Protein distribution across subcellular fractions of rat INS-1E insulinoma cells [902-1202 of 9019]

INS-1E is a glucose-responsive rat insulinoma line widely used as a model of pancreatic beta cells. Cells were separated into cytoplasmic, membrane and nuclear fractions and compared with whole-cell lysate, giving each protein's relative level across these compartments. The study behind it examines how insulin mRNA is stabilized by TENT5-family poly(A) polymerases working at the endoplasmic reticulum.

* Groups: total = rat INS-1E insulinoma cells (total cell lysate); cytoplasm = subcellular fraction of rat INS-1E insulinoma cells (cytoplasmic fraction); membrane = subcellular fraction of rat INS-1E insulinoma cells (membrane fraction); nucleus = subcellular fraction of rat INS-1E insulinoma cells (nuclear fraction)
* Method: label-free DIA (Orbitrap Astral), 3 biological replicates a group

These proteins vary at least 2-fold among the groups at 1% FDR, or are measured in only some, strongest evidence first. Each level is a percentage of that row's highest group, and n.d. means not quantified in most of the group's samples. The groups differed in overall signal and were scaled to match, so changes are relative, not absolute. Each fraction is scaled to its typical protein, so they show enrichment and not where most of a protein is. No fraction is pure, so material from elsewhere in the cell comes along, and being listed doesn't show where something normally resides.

| symbol | accession | total | cytoplasm | membrane | nucleus |
| --- | --- | --- | --- | --- | --- |
| Nt5c | D3ZWR1 | 40 | 100 | <1 | n.d. |
| Rsu1 | A0A8I5ZQM5 | 35 | 100 | 3 | 4 |
| Gcg | G3V6P5 | 20 | <1 | 44 | 100 |
| Prune1 | Q6AYG3 | 36 | 100 | 2 | 4 |
| Nup58 | P70581 | 19 | 13 | 2 | 100 |
| Akap1 | D4A9M6 | 21 | 2 | 38 | 100 |
| Sdha | Q920L2 | 55 | 1 | 100 | 23 |
| Mat2b | Q5U2R0 | 36 | 100 | 2 | 5 |
| Dnpep | A0A8I6A8L3 | 71 | 100 | 3 | 4 |
| Timm13 | P62076 | 26 | 1 | 100 | 8 |
| Zfp687 | D3ZT56 | 9 | 1 | 10 | 100 |
| Rps6ka1 | A0A0G2JZ20 | 33 | 100 | 3 | 8 |
| Zc3h11a | A0ABK0LL44 | 12 | 2 | 10 | 100 |
| Ube2e2 | A0ABK0LL26 | 28 | 100 | 3 | 4 |
| Las1l | A0A096MJM8 | 10 | 2 | 14 | 100 |
| Tll1 | D3Z8U5 | 17 | 3 | 23 | 100 |
| Rrp7a | D4AE65 | 7 | n.d. | 2 | 100 |
| Utp25 | Q5M9G7 | 11 | 3 | 22 | 100 |
| Bola2 | A0A8I6AEV8 | 19 | 100 | <1 | 1 |
| Pef1 | Q641Z8 | 27 | 100 | 2 | 2 |
| Pfdn2 | B0BN18 | 29 | 100 | 4 | 3 |
| Limd2 | A0A8I5YCL6 | 44 | 100 | 4 | 3 |
| Galnt1 | Q10473 | 41 | 3 | 100 | 32 |
| Ttc9c | Q6P5P3 | 32 | 100 | 2 | 2 |
| Ebna1bp2 | M0RDZ0 | 9 | 2 | 9 | 100 |
| Cntfr | A0A8I5Y668 | 13 | 2 | 10 | 100 |
| Rtca | F6PU86 | 29 | 100 | 3 | 3 |
| Ide | P35559 | 35 | 100 | 4 | 2 |
| Zfp62 | A0A8I6GD67 | 7 | 3 | 3 | 100 |
| Coro7 | O35828 | 34 | 100 | 2 | 6 |
| Idh2 | P56574 | 40 | 2 | 100 | 14 |
| Tprkb | G3V805 | 44 | 100 | 5 | 3 |
| Arid1a | D4A3E3 | 18 | 3 | 26 | 100 |
| Brpf1 | D4A411 | 8 | n.d. | 2 | 100 |
| Me2 | A0A0G2K502 | 62 | 2 | 100 | 26 |
| Ccar1 | A0A8I6A183 | 34 | 2 | 100 | 70 |
| Cfl1 | P45592 | 30 | 100 | 3 | 11 |
| Syt5 | P47861 | 41 | 2 | 100 | 57 |
| Sod1 | P07632 | 18 | 100 | 3 | <1 |
| Rbmxl1 | A0A8I5ZN66 | 14 | 2 | 13 | 100 |
| Tmx4 | A0A8I6GKD2 | 64 | <1 | 100 | 36 |
| Eprs1 | A0A8I6G8C4 | 30 | 100 | 9 | 3 |
| Stk32c | D4A3D9 | 24 | 100 | 2 | 1 |
| Trabd | A0ABK0M1Y9 | 41 | 2 | 100 | 28 |
| Aprt | P36972 | 79 | 100 | 2 | 2 |
| Ppp1r3d | D3ZZ26 | 31 | 100 | 2 | 3 |
| Mtmr9 | A6K6G4 | 35 | 100 | 3 | 3 |
| Gtpbp4 | M0R623 | 20 | 3 | 35 | 100 |
| Tbca | Q6PEC1 | 21 | 100 | <1 | 2 |
| Tm9sf3 | A0A8I6A822 | 41 | <1 | 100 | 30 |
| Slc6a6 | P31643 | 55 | 3 | 98 | 100 |
| Cdk4 | P35426 | 34 | 100 | 3 | 4 |
| Ints4 | A0ABK0M8R3 | 19 | 3 | 34 | 100 |
| Tmed4 | A0ABK0LKE2 | 43 | 1 | 100 | 38 |
| Alg2 | G3V6U3 | 32 | 2 | 100 | 14 |
| Cd59b | A0A8I6AWC9 | 14 | 2 | 9 | 100 |
| Crnkl1 | P63155 | 14 | 2 | 20 | 100 |
| Kdelr1 | Q569A6 | 33 | <1 | 100 | 37 |
| Lrrc47 | F1LT49 | 31 | 100 | 13 | 3 |
| Actr2 | Q5M7U6 | 28 | 100 | 3 | 50 |
| B4galt1 | G3V722 | 47 | 3 | 100 | 83 |
| Ccar2 | F1LM55 | 9 | 3 | 9 | 100 |
| Naa50 | D4A5Y6 | 36 | 100 | 7 | 3 |
| Pus7 | A0ABK0LQZ0 | 34 | 100 | 6 | 2 |
| Kdm2a | A0A8I6ARD6 | 13 | 3 | 37 | 100 |
| Tfip11 | Q5U2Y6 | 11 | 3 | 10 | 100 |
| Esyt2 | A0A8I6A660 | 37 | 2 | 100 | 26 |
| Papss2 | F7FL77 | 27 | 100 | 1 | 2 |
| Nagk | P81799 | 31 | 100 | 1 | 1 |
| Tardbp | A0A8I6GLU8 | 19 | 2 | 31 | 100 |
| Brox | Q4V8K5 | 30 | 100 | 2 | 2 |
| Bmi1 | A0ABZ3NNP3 | 16 | 2 | 19 | 100 |
| LOC134484029 | A0A8I5ZV76 | 5 | n.d. | 1 | 100 |
| Sorbs1 | F1M820 | 11 | 12 | 2 | 100 |
| Eef2 | P05197 | 34 | 100 | 3 | 4 |
| Galnt2 | D3ZFD2 | 52 | 2 | 100 | 87 |
| Lman2 | F7FPK8 | 58 | 1 | 100 | 45 |
| Nudt21 | Q4KM65 | 20 | 2 | 37 | 100 |
| Aip | Q5FWY5 | 32 | 100 | 2 | 3 |
| Tmed2 | Q63524 | 45 | <1 | 100 | 40 |
| Blmh | P70645 | 34 | 100 | 2 | 2 |
| Senp3 | A0A8I6AGU4 | 10 | 2 | 14 | 100 |
| Diaph1 | F1M775 | 31 | 100 | 3 | 12 |
| Ints8 | A0A0G2K0V1 | 15 | 3 | 29 | 100 |
| Poldip3 | A0A0G2JXM5 | 28 | 2 | 51 | 100 |
| Tsn | A0A8J8YNL9 | 31 | 100 | 4 | 3 |
| Traf2 | B5DFH7 | 10 | 13 | 3 | 100 |
| Prkcd | A0A140UHX0 | 29 | 100 | 3 | 3 |
| Iglon5 | A0ABK0LA63 | 10 | 2 | 7 | 100 |
| Gle1 | A0A8I6A4N4 | 12 | 17 | 3 | 100 |
| Hnrnpl | F1LQ48 | 17 | 2 | 15 | 100 |
| Adprs | B0K017 | 41 | 100 | 6 | 2 |
| Nudcd3 | A0A8I6A4I4 | 34 | 100 | 2 | 5 |
| Smarcc1 | A0A0G2K9D6 | 17 | 3 | 26 | 100 |
| Sorbs2 | A0ABK0LBD9 | 8 | 7 | 3 | 100 |
| Ube2e3 | F7F5A1 | 14 | 100 | 2 | n.d. |
| Hmgb2 | P52925 | 39 | 100 | 11 | 2 |
| Tram1 | Q5XI41 | 28 | <1 | 100 | 18 |
| Plrg1 | Q9WUC8 | 23 | 3 | 45 | 100 |
| Fyb1 | D3ZIE4 | 21 | 100 | 6 | 2 |
| Pom121 | P52591 | 7 | 3 | 4 | 100 |
| Calb1 | P07171 | 28 | 100 | <1 | 1 |
| Sin3a | D3ZBP2 | 24 | 3 | 65 | 100 |
| Gba1 | M0R3L8 | 46 | 1 | 79 | 100 |
| Klc1 | P37285 | 20 | 100 | 3 | 7 |
| Stag1 | A0A8I6ADB5 | 10 | 2 | 11 | 100 |
| Rad21 | F7EK71 | 19 | 3 | 46 | 100 |
| Mrpl12 | D3ZXF9 | 19 | 1 | 100 | 14 |
| Gphn | Q03555 | 29 | 100 | 3 | 9 |
| Ampd2 | Q02356 | 28 | 100 | 4 | 4 |
| Echs1 | P14604 | 59 | 3 | 100 | 19 |
| Cox6c2 | P11951 | 22 | <1 | 12 | 100 |
| Mccc1 | F1LP30 | 38 | 1 | 100 | 20 |
| Zfr | A0A0G2K6C9 | 18 | 2 | 37 | 100 |
| Hsph1 | Q66HA8 | 37 | 100 | 4 | 3 |
| Mal2 | A0ABK0LCG0 | 14 | 1 | 19 | 100 |
| Phrf1 | Q63625 | 5 | n.d. | 2 | 100 |
| Tm9sf4 | Q4KLL4 | 37 | 2 | 100 | 32 |
| Atp5f1d | G3V7Y3 | 29 | 1 | 100 | 23 |
| Rp9 | A0A8I6A7C2 | 22 | 2 | 34 | 100 |
| Tbcel | A0A8I5ZV57 | 34 | 100 | n.d. | 2 |
| Zmym2 | A0ABK0L2Y8 | 12 | 3 | 17 | 100 |
| Impdh1 | D3ZLZ7 | 34 | 100 | 3 | 4 |
| Tomm34 | A0A8I6AAW4 | 31 | 100 | 3 | 2 |
| Arl6ip6 | Q68FV2 | 6 | n.d. | 2 | 100 |
| Sec11a | P42667 | 42 | <1 | 100 | 29 |
| Sucla2 | F1LM47 | 36 | <1 | 100 | 13 |
| Atrx | A0A8I6GFB1 | 11 | 3 | 18 | 100 |
| Gps1 | P97834 | 42 | 100 | 10 | 3 |
| Mars1 | A0A8I5ZKR4 | 27 | 100 | 9 | 3 |
| Fyn | Q62844 | 14 | 3 | 18 | 100 |
| Srsf9 | Q5PPI1 | 16 | 1 | 7 | 100 |
| Ehd1 | Q641Z6 | 38 | 100 | 6 | 4 |
| Sugt1 | B0BN85 | 37 | 100 | 3 | 3 |
| Gspt2 | A0A096MJE3 | 25 | 100 | 1 | 2 |
| Map2k4 | A0A8I5ZS39 | 30 | 100 | 2 | 2 |
| Ahsa2 | A0A0G2K7W5 | 42 | 100 | 3 | 5 |
| Lamtor1 | Q6P791 | 15 | 1 | 14 | 100 |
| Clic4 | G3V8C4 | 28 | 100 | 2 | 3 |
| Ptgr2 | Q5BK81 | 26 | 100 | 1 | n.d. |
| Erh | B2RYQ5 | 4 | n.d. | 2 | 100 |
| Klc4 | Q5PQM2 | 26 | 100 | 4 | 8 |
| Acd | Q4FZR5 | 8 | 10 | 3 | 100 |
| Matn2 | A0A8I6GJR4 | 25 | 3 | 34 | 100 |
| Mad2l1 | D4ACM2 | 23 | 100 | 3 | 54 |
| Pik3ap1 | F1M784 | 31 | 100 | 2 | 6 |
| Prex1 | A0A8I6GLR6 | 24 | 100 | 3 | 3 |
| Noc3l | A0A8I6AC09 | 6 | n.d. | 2 | 100 |
| Tpp2 | Q64560 | 37 | 100 | 15 | 3 |
| Strbp | D3ZDD7 | 18 | 3 | 23 | 100 |
| Tmem109 | Q6AYQ4 | 87 | <1 | 100 | 29 |
| Sec31a | Q9Z2Q1 | 36 | 100 | 3 | 2 |
| Cmas | Q5M963 | 31 | 3 | 100 | 16 |
| Arl6ip5 | Q9ES40 | 63 | <1 | 100 | 20 |
| Rcn1 | D3ZUB0 | 22 | 1 | 100 | 27 |
| Atp5me | P29419 | 40 | <1 | 100 | 14 |
| Nt5c3b | Q6AYP7 | 34 | 100 | 3 | 2 |
| Fnbp1 | Q8R511 | 23 | 100 | 3 | 4 |
| Fam234a | Q5M7W6 | 27 | 2 | 14 | 100 |
| Rp2 | D3ZTJ0 | 9 | 2 | 9 | 100 |
| Acot9 | F7ETS0 | 39 | <1 | 100 | 19 |
| Tax1bp3 | A0A8I6AHG0 | 35 | 100 | 2 | 3 |
| Rrs1 | A1A5P2 | 13 | 2 | 7 | 100 |
| Cdc37 | A0A140TAG9 | 37 | 100 | 3 | 4 |
| Ociad2 | A0ABK0L9E1 | 36 | <1 | 35 | 100 |
| Golga7 | Q6AYQ1 | 14 | 2 | 17 | 100 |
| Tiprl | A2VCX1 | 41 | 100 | 2 | 2 |
| Anp32a | Q5PPH9 | 46 | 100 | 7 | 2 |
| Atp6v0a1 | P25286 | 26 | 2 | 55 | 100 |
| Cpt2 | A0A8I5ZV78 | 72 | 1 | 100 | 29 |
| Yme1l1 | A0A0G2K0B5 | 41 | 2 | 100 | 91 |
| Stk26 | A0A8I5ZV99 | 34 | 100 | 6 | 2 |
| Faah | P97612 | 43 | <1 | 100 | 24 |
| Nle1 | F7FIP9 | 33 | 100 | 3 | 33 |
| Mapk1 | P63086 | 42 | 100 | 3 | 4 |
| Hspd1 | P63039 | 56 | 1 | 100 | 28 |
| Sos1 | D4A3T0 | 25 | 100 | 3 | 4 |
| Ctnnd1 | A0A8I5ZVG2 | 13 | 3 | 13 | 100 |
| Frk | Q62662 | 38 | 100 | 2 | n.d. |
| Mapkapk2 | Q80ZF4 | 28 | 100 | 2 | 2 |
| Cpne2 | A0A0G2K0K1 | 34 | 100 | 3 | 6 |
| Tbc1d15 | A0A8I6A4L6 | 37 | 100 | 3 | 5 |
| Prpf3 | A0A8I6GK69 | 11 | 3 | 13 | 100 |
| Nup42 | D3ZHV0 | 10 | n.d. | 3 | 100 |
| C1galt1c1 | Q499P3 | 40 | 2 | 96 | 100 |
| Hnrnpc | G3V9R8 | 12 | 3 | 11 | 100 |
| Dusp3 | A0ABK0LDS2 | 29 | 100 | <1 | <1 |
| Nxt1 | B2RZ65 | 5 | 2 | 1 | 100 |
| Nudcd1 | A0A8I6AGF4 | 40 | 100 | 3 | 5 |
| Cyp20a1 | F1LSK6 | 34 | 2 | 100 | 17 |
| Cmbl | A0A8I5ZMF1 | 34 | 100 | 2 | 2 |
| Plpbp | A0A8I5YBG7 | 9 | 100 | 4 | 3 |
| Yif1a | A0A0G2K050 | 40 | 2 | 100 | 36 |
| Arhgap11a | D3Z951 | 5 | n.d. | 3 | 100 |
| Dbnl | Q9JHL4 | 35 | 100 | 3 | 3 |
| Fads2 | Q9Z122 | 41 | 1 | 100 | 21 |
| Tmed7 | D3ZTX0 | 45 | 1 | 100 | 41 |
| Ints10 | A0ABK0LN25 | 16 | 3 | 33 | 100 |
| Ubl4a | B2GV38 | 27 | 100 | 5 | 3 |
| Hmox2 | P23711 | 60 | 1 | 100 | 17 |
| Lman1 | A0A0G2JXC1 | 63 | 2 | 100 | 43 |
| Gstz1 | P57113 | 40 | 100 | 22 | 2 |
| Seh1l | A0A8I6GIZ4 | 8 | 5 | 2 | 100 |
| Dpp9 | M0R781 | 36 | 100 | 3 | 5 |
| Dera | F1M1H0 | 28 | 100 | 4 | 4 |
| Ptprn | Q63259 | 42 | 2 | 100 | 37 |
| Ipo4 | D4A2D7 | 37 | 100 | 3 | 9 |
| Hsp90ab1 | P34058 | 32 | 100 | 5 | 3 |
| Rfk | F7FDV5 | 30 | 100 | 2 | 2 |
| Hspa4l | F7F2F3 | 37 | 100 | 5 | 3 |
| Zmym4 | A0A8I5YBQ0 | 13 | 2 | 18 | 100 |
| Atp5if1 | Q03344 | 39 | 1 | 100 | 6 |
| Rsl1d1 | A0A0G2JY68 | 17 | 3 | 39 | 100 |
| Ate1 | A0A8I6AL43 | 35 | 100 | 4 | 3 |
| Vasp | F7EWC1 | 29 | 100 | 4 | 3 |
| Gnai1 | P10824 | 22 | 4 | 40 | 100 |
| Coro2b | F1LMV9 | 5 | 11 | 3 | 100 |
| Alg6 | Q3T1L5 | 35 | 2 | 100 | 17 |
| Slc12a2 | E9PTX9 | 35 | 3 | 65 | 100 |
| Ssbp1 | P28042 | 50 | 3 | 100 | 46 |
| Gatad2b | Q4V8E1 | 26 | 2 | 43 | 100 |
| Mon2 | D3ZCG3 | 34 | 100 | 6 | 3 |
| Ezh2 | A0A8I6AHI4 | 10 | 3 | 9 | 100 |
| Mvk | P17256 | 31 | 100 | <1 | 2 |
| Arfgef2 | Q7TSU1 | 28 | 100 | 4 | 3 |
| Plcl2 | F1M324 | 27 | 100 | 8 | 4 |
| Tmlhe | Q91ZW6 | 50 | 2 | 100 | 35 |
| Pacs2 | A0A8I6A754 | 25 | 100 | 4 | 4 |
| Nolc1 | P41777 | 24 | 3 | 100 | 68 |
| Coro2a | A0A0G2QC56 | 6 | 7 | 4 | 100 |
| Snx1 | Q99N27 | 35 | 100 | 4 | 5 |
| Ufl1 | B2GV24 | 35 | 4 | 100 | 45 |
| Snrnp27 | D3ZR17 | 11 | 3 | 9 | 100 |
| Smarce1 | Q56A18 | 21 | 3 | 35 | 100 |
| RT1-CE16 | A0ABK0L6U0 | 45 | 2 | 100 | 59 |
| Arl2 | O08697 | 34 | 100 | 9 | 4 |
| Mrps26 | Q9EPJ3 | 34 | 1 | 100 | 28 |
| Cops4 | Q68FS2 | 40 | 100 | 8 | 3 |
| N4bp2l2 | Q66H65 | 8 | n.d. | 2 | 100 |
| Oxct1 | B2GV06 | 60 | 2 | 100 | 25 |
| Hdac6 | D3ZVD8 | 25 | 100 | 4 | 5 |
| Wbp2 | A0A8I6A940 | 28 | 100 | 3 | 9 |
| Ddx47 | A0A8I5ZKX7 | 24 | 3 | 51 | 100 |
| Wif1 | Q6IN38 | 29 | 2 | 40 | 100 |
| Pea15 | Q5U318 | 18 | 100 | <1 | n.d. |
| Fgl2 | G3V7P2 | 15 | 1 | 19 | 100 |
| Atg7 | Q641Y5 | 34 | 100 | 4 | 3 |
| Sltm | A0A0G2K904 | 15 | 3 | 21 | 100 |
| Ovca2 | A0ABK0LFP2 | 30 | 100 | 2 | n.d. |
| Senp2 | Q9EQE1 | 7 | n.d. | 3 | 100 |
| Lyar | A0A8L2UI20 | 35 | 3 | 86 | 100 |
| Aco2 | Q9ER34 | 57 | 1 | 100 | 26 |
| Shroom3 | A0A8I5XVY8 | 9 | 5 | 4 | 100 |
| Chmp1b | A0ABK0L4Q0 | 28 | 100 | 3 | 4 |
| Pdcd6 | G3V7W1 | 41 | 100 | 2 | 10 |
| Mboat2 | Q3T1J2 | 35 | 3 | 100 | 20 |
| Sdad1 | Q5XIQ5 | 11 | 2 | 17 | 100 |
| Arhgap1 | A0A0G2JYR5 | 38 | 100 | 4 | 5 |
| Rida | P52759 | 7 | 100 | 2 | <1 |
| Birc6 | A0A0G2JZ53 | 30 | 100 | 4 | 5 |
| Terf1 | A6JFC1 | 8 | 4 | 8 | 100 |
| Ptrh2 | A0A8I5ZZ93 | 47 | <1 | 100 | 29 |
| Lpcat4 | A0ABK0LAL7 | 35 | 2 | 100 | 15 |
| Rala | P63322 | 70 | 3 | 100 | 69 |
| Kcmf1 | A0A8I5ZJH0 | 25 | 100 | 2 | 5 |
| Urb2 | D4AAN0 | 5 | n.d. | 3 | 100 |
| Crtc1 | Q157S1 | 17 | 100 | 1 | n.d. |
| Lemd3 | A0A8I6GK62 | 23 | 2 | 50 | 100 |
| Ubtf | P25977 | 44 | 4 | 100 | 64 |
| Spag9 | A0A8I5ZJK4 | 29 | 100 | 4 | 8 |
| Mllt10 | A0A8I5ZKY6 | 11 | 2 | 23 | 100 |
| Rac3 | M0R5T4 | 41 | 100 | 4 | 6 |
| Golgb1 | G3V6A8 | 34 | 3 | 100 | 52 |
| Hnrnpu | Q6IMY8 | 14 | 3 | 19 | 100 |
| Brd1 | D3ZUW8 | 11 | n.d. | 2 | 100 |
| Txndc15 | Q5BJT4 | 48 | 1 | 100 | 27 |
| Fus | A0ABK0M6U9 | 20 | 3 | 34 | 100 |
| Gatm | A0A140TA89 | 52 | 2 | 100 | 18 |
| Kiaa1549 | A0ABK0LN12 | 25 | 3 | 41 | 100 |
| Ift25 | B1WC57 | 17 | 100 | 3 | 2 |
| Plcb3 | A0A8I5ZLC4 | 45 | 100 | 13 | 4 |
| Osgep | Q9WVS2 | 37 | 100 | 2 | 2 |
| Uggt1 | Q9JLA3 | 52 | 1 | 100 | 32 |
| Lypla2 | Q9QYL8 | 37 | 100 | 3 | 3 |
| Clpb | A0A0G2K3V9 | 37 | 3 | 100 | 39 |
| Nipsnap2 | Q5RK08 | 25 | 2 | 48 | 100 |
| Nudt16l1 | A0A8I6A320 | 10 | 4 | 7 | 100 |
| Eif2b3 | P70541 | 36 | 100 | 18 | 3 |
| Rcl1 | G3V7Z1 | 13 | 3 | 17 | 100 |
| Map9 | D3ZAG3 | 9 | n.d. | 2 | 100 |
| Chmp3 | Q8CGS4 | 37 | 100 | 3 | 4 |
| Psmg4 | A0ABK0LFQ4 | 47 | 100 | 2 | 2 |
| Psma3 | P18422 | 39 | 100 | 7 | 3 |
| Dnaaf5 | A0ABK0LDA6 | 40 | 100 | 5 | 4 |
| Mdn1 | A0A0G2K9L9 | 12 | 4 | 18 | 100 |
| Aimp2 | Q32PX2 | 28 | 100 | 9 | 4 |
| Tmem130 | A0ABK0M060 | 46 | 3 | 85 | 100 |
| Zfp516 | A0A0G2K242 | 33 | 3 | 81 | 100 |
| Yipf5 | Q7TPI8 | 44 | 3 | 100 | 46 |
| Naa10 | D3ZUQ2 | 33 | 100 | 8 | 3 |
| Usp39 | B2GV41 | 16 | 3 | 23 | 100 |